Title: Mouse heart mitochondrial proteome in Lrpprc and Twnk conditional knockouts and their controls

Mitochondria were purified on Percoll gradients from the hearts of end-stage conditional knockout mice and age-matched floxed controls without Cre, then analysed by label-free mass spectrometry. LRPPRC binds and stabilises mitochondrial mRNAs and is needed for their normal translation, so its loss hits cytochrome c oxidase especially hard. Twinkle (Twnk) is the helicase that replicates mitochondrial DNA, and its loss depletes mtDNA and with it the mitochondrially encoded rRNAs and proteins. Both defects cause oxidative phosphorylation failure, which the study links to induction of the mitochondrial one-carbon pathway and a fall in coenzyme Q synthesis.

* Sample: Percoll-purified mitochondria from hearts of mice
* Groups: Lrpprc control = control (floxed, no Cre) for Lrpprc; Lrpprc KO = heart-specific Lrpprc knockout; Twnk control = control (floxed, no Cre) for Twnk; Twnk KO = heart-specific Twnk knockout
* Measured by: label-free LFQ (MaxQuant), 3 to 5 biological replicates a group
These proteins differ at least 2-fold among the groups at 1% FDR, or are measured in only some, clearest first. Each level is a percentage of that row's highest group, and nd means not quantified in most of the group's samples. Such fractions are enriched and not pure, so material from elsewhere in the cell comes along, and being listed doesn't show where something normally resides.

Gene name	Accession	Lrpprc control	Lrpprc KO	Twnk control	Twnk KO
Cox6a2	P43023	70	2	100	22
Aldh1l2	Q8K009	<1	100	<1	81
Cox7c	P17665	88	3	100	29
Cox6b1	P56391	84	5	100	27
Cox7a1	P56392	90	4	100	30
Mrps35	Q8BJZ4	31	100	34	4
Cox6c	Q9CPQ1	56	4	100	35
Cyb5r1	Q9DB73	4	100	6	85
Mrpl39	Q9JKF7	50	100	42	6
Trnt1	Q8K1J6	5	100	3	49
Mrps9	Q9D7N3	32	100	33	5
Cox5b	P19536	71	7	100	28
Mrps30	Q9D0G0	42	100	40	5
Cox5a	P12787	82	9	100	41
Dap3	Q9ER88	35	100	33	9
Mrpl28	Q9D1B9	40	100	35	7
Ndufa4	Q62425	99	13	100	38
Stoml2	Q99JB2	16	97	15	100
Cox7a2	P48771	100	6	79	44
Shmt2	Q9CZN7	18	100	18	94
Mrps31	Q61733	30	100	32	11
Mrpl22	Q8BU88	34	100	36	12
Mrpl14	Q9D1I6	35	100	38	13
Coq7	P97478	91	17	100	77
Mrpl24	Q9CQ06	40	100	38	16
Mrps2	Q924T2	42	100	29	15
Endog	O08600	90	20	100	70
Ndufb6	Q3UIU2	100	27	69	17
Mrps22	Q9CXW2	41	100	43	12
Lonp1	Q8CGK3	25	98	25	100
Mtco2	P00405	100	7	87	16
Mrpl43	Q99N89	52	100	55	19
Mrps15	Q9DC71	42	100	57	15
Lrpprc	Q6PB66	100	nd	82	21
Coq3	Q8BMS4	100	23	99	58
Gars1	Q9CZD3	7	100	nd	38
Tfam	P40630	78	85	100	19
Cox4i1	P19783	87	15	100	38
Gja1	P23242	100	12	70	50
Ivd	Q9JHI5	95	23	100	51
Ndufa3	Q9CQ91	100	65	53	12
Ndufa10	Q99LC3	100	52	82	27
Mrpl40	Q9Z2Q5	45	100	48	16
Mrpl13	Q9D1P0	42	100	37	11
Mrps16	Q9CPX7	35	100	30	14
Ndufv1	Q91YT0	100	45	97	27
Mrpl46	Q9EQI8	47	100	49	16
Cox6a1	P43024	100	26	90	95
Coq10a	E9Q3H6	100	24	87	57
Ndufs5	Q99LY9	74	31	100	24
Mrpl1	Q99N96	56	100	58	20
Coq6	Q8R1S0	100	25	84	53
Ndufs1	Q91VD9	100	45	93	28
Coq5	Q9CXI0	100	27	87	80
Ndufs2	Q91WD5	100	58	77	28
Mrps6	P58064	34	100	43	22
Ndufc2	Q9CQ54	97	42	100	25
Spryd4	Q91WK1	22	100	22	81
Sqor	Q9R112	85	27	85	100
Ndufa12	Q7TMF3	87	39	100	29
Ndufs3	Q9DCT2	100	53	93	27
Ndufa13	Q9ERS2	100	50	85	30
Slirp	Q9D8T7	88	nd	100	25
Coq8a	Q60936	100	31	96	81
Ndufs8	Q8K3J1	81	32	100	38
Ndufv2	Q9D6J6	99	47	100	31
Mrps17	Q9CQE3	52	100	54	23
Ndufa8	Q9DCJ5	93	48	100	34
Ndufb7	Q9CR61	100	45	89	31
Mmut	P16332	93	33	100	53
Mrps34	Q9JIK9	32	100	35	26
Ndufa5	Q9CPP6	75	54	100	33
Acsf2	Q8VCW8	35	100	26	45
Acot2	Q9QYR9	42	100	37	94
Ndufa11	Q9D8B4	100	51	68	28
Mrpl47	Q8K2Y7	47	100	57	27
Ndufb11	O09111	100	67	83	9
Ndufb10	Q9DCS9	91	40	100	35
Mrps23	Q8VE22	42	100	46	22
Atp5mk	Q78IK2	70	20	100	75
Ndufa2	Q9CQ75	70	38	100	29
Mrps27	Q8BK72	45	100	42	15
Dglucy	Q8BH86	91	34	100	74
Mfn1	Q811U4	99	30	100	22
Ndufb9	Q9CQJ8	97	40	100	32
Mrpl4	Q9DCU6	29	100	32	nd
Mrpl37	Q921S7	54	100	38	nd
Mrps26	Q80ZS3	38	100	40	22
Htra2	Q9JIY5	23	100	23	54
Mtnd4	P03911	62	100	98	14
Hax1	O35387	nd	67	14	100
Hk1	P17710	38	100	39	74
Atp5pd	Q9DCX2	100	40	95	75
Uqcrfs1	Q9CR68	100	76	98	42
Aars2	Q14CH7	27	100	29	98
Aldh4a1	Q8CHT0	88	41	100	64
Aldh1b1	Q9CZS1	22	100	35	73
Aldh6a1	Q9EQ20	100	41	91	56
Ndufs7	Q9DC70	100	57	86	31
Vars2	Q3U2A8	68	100	51	17
Ndufa9	Q9DC69	100	51	84	30
Mrpl16	Q99N93	39	100	25	nd
Mrpl10	Q3TBW2	47	100	45	33
Atp5mf	P56135	81	36	100	77
Chchd6	Q91VN4	39	95	52	100
Afg3l2	Q8JZQ2	36	84	48	100
Mrps28	Q9CY16	50	100	70	31
Cryab	P23927	62	100	25	18
Mrpl53	Q9D1H8	69	100	79	26
Them4	Q3UUI3	37	100	32	61
Chchd7	Q8K2Q5	100	36	90	50
Mrps5	Q99N87	41	100	40	nd
Aldh2	P47738	92	44	100	71
Chchd2	Q9D1L0	65	35	71	100
Mcu	Q3UMR5	20	100	nd	43
Etfrf1	Q91V16	59	19	71	100
Cox8b	P48772	81	nd	100	34
Mrpl44	Q9CY73	37	100	29	nd
Ecsit	Q9QZH6	42	100	43	38
Mrpl19	Q9D338	31	100	34	nd
Etfdh	Q921G7	97	47	100	91
Higd1a	Q9JLR9	100	30	86	60
Uqcrb	Q9D855	72	59	100	32
Mrpl41	Q9CQN7	40	100	nd	27
Ndufb4	Q9CQC7	81	39	100	35
Ptcd3	Q14C51	35	100	20	nd
Ndufb8	Q9D6J5	100	46	96	18
Acot9/Acot10	Q9R0X4	52	100	45	94
Maob	Q8BW75	100	37	92	69
Mtatp8	P03930	66	18	100	60
Clpx	Q9JHS4	42	100	47	84
Ndufa7	Q9Z1P6	68	42	100	33
Atp5me	Q06185	70	38	100	78
Atp5if1	O35143	26	57	63	100
Coq9	Q8K1Z0	96	43	100	60
Gadd45gip1	Q9CR59	30	100	36	nd
Uqcrc2	Q9DB77	93	85	100	42
Atad3a	Q925I1	46	100	53	93
Mcee	Q9D1I5	100	36	94	76
Gk	Q64516	44	100	43	77
Rars2	Q3U186	28	100	27	nd
Gls	D3Z7P3	40	79	38	100
Acad12	D3Z7X0	95	48	100	73
Mrpl27	Q99N92	33	100	48	nd
Acaa2	Q8BWT1	91	48	100	73
Acsl1	P41216	100	48	83	43
Clpb	Q60649	41	100	40	90
Ndufs4	Q9CXZ1	98	47	100	39
Spg7	Q3ULF4	30	100	29	83
Uqcrc1	Q9CZ13	100	96	91	46
Ndufb3	Q9CQZ6	69	39	100	36
Card19	Q9D1I2	40	77	43	100
Tmem11	Q8BK08	56	100	35	58
Ndufa6	Q9CQZ5	81	54	100	39
Atp5mg	Q9CPQ8	100	40	92	78
Mrpl45	Q9D0Q7	47	100	40	nd
Lyrm2	Q8R033	nd	66	31	100
Ppia	P17742	34	83	34	100
Mrpl21	Q9D1N9	41	100	37	nd
Mrpl15	Q9CPR5	46	100	48	nd
Atp5pf	P97450	84	41	100	96
Gfer	P56213	39	100	53	86
Gstk1	Q9DCM2	100	48	99	57
Dnajc28	Q8VCE1	81	29	100	94
Uqcr11	Q9CPX8	93	53	100	33
Gpx4	O70325	47	100	45	79
Kif5b	Q61768	76	31	100	34
Echdc3	Q9D7J9	95	42	100	70
Mars2	Q499X9	60	100	32	57
Gcdh	Q60759	100	45	95	58
Fdxr	Q61578	47	100	55	90
Slmap	Q3URD3	49	71	48	100
Mrps7	Q80X85	52	100	50	nd
Yars2	Q8BYL4	49	100	34	78
Mrpl34	Q99N91	36	100	35	nd
Spr	Q64105	100	38	86	50
Hdhd5	Q91WM2	47	100	37	63
Nars2	Q8BGV0	48	100	44	54
Macrod1	Q922B1	87	48	100	70
Mmaa	Q8C7H1	95	48	100	84
Timm13	P62075	48	88	65	100
Mtres1	Q9CQF4	46	100	48	77
Acot7	Q91V12	57	100	39	82
Gsr	P47791	53	100	35	85
Pnpla8	Q8K1N1	40	90	36	100
Poldip2	Q91VA6	49	100	42	70
Ndufs6	P52503	91	57	100	41
Mrps33	Q9D2R8	38	100	nd	nd
Mrpl38	Q8K2M0	54	100	47	nd
Cox17	P56394	42	100	56	86
Suclg2	Q9Z2I8	50	73	60	100
Mrpl50	Q8VDT9	40	100	57	nd
Chchd3	Q9CRB9	61	44	84	100
Ndufb5	Q9CQH3	100	74	96	36
Mrpl3	Q99N95	54	100	40	nd
Eno3	P21550	97	50	100	65
Surf1	P09925	44	68	46	100
Hmgb1	P63158	100	31	nd	36
Mrps24	Q9CQV5	40	100	49	nd
Tha1	Q6XPS7	100	80	96	48
Mrpl18	Q9CQL5	56	100	42	nd
Nfu1	Q9QZ23	47	77	56	100
Mrpl17	Q9D8P4	48	100	73	nd
Mrpl49	Q9CQ40	47	100	42	nd
Dut	Q9CQ43	83	46	100	58
Uqcc1	Q9CWU6	52	100	35	48
Serhl	Q9EPB5	52	100	36	41
Sod1	P08228	49	100	67	95
Isca1	Q9D924	80	50	100	69
Mrpl48	Q8JZS9	46	100	61	nd
Mtfp1	Q9CRB8	100	73	80	47
Dcakd	Q8BHC4	39	100	38	65
Mrps11	Q9DCA2	49	100	55	nd
Yme1l1	O88967	45	91	54	100
Mix23	Q8R3Q6	47	91	70	100
Dars2	Q8BIP0	47	100	45	64
Uqcrq	Q9CQ69	90	66	100	49
Pam16	Q9CQV1	48	65	56	100
2310061I04Rik	B8JJ66	52	99	46	100
Atpaf1	Q811I0	48	100	49	64
Timm8a1	Q9WVA2	49	73	61	100
Timm8b	P62077	90	46	100	74
Mpc1	P63030	100	92	48	59
S2bpcox16	E9PVN6	71	49	100	78

Cytochrome c oxidase subunits such as Cox6a2, Cox7c and Cox5a fall to under a tenth of their peak in Lrpprc knockout mitochondria and to roughly a fifth to two-fifths in Twnk knockout mitochondria, while Ndufb11 falls mainly in the Twnk knockout. Mitoribosomal proteins go in opposite directions, highest in the Lrpprc knockout and lowest in the Twnk knockout, where mtDNA loss removes the rRNA that the ribosome assembles on. The one-carbon enzymes Aldh1l2 and Shmt2 and the protease Lonp1 are high in both knockouts, whereas Coq7 drops clearly only in the Lrpprc knockout and each knockout is compared with its own set of controls.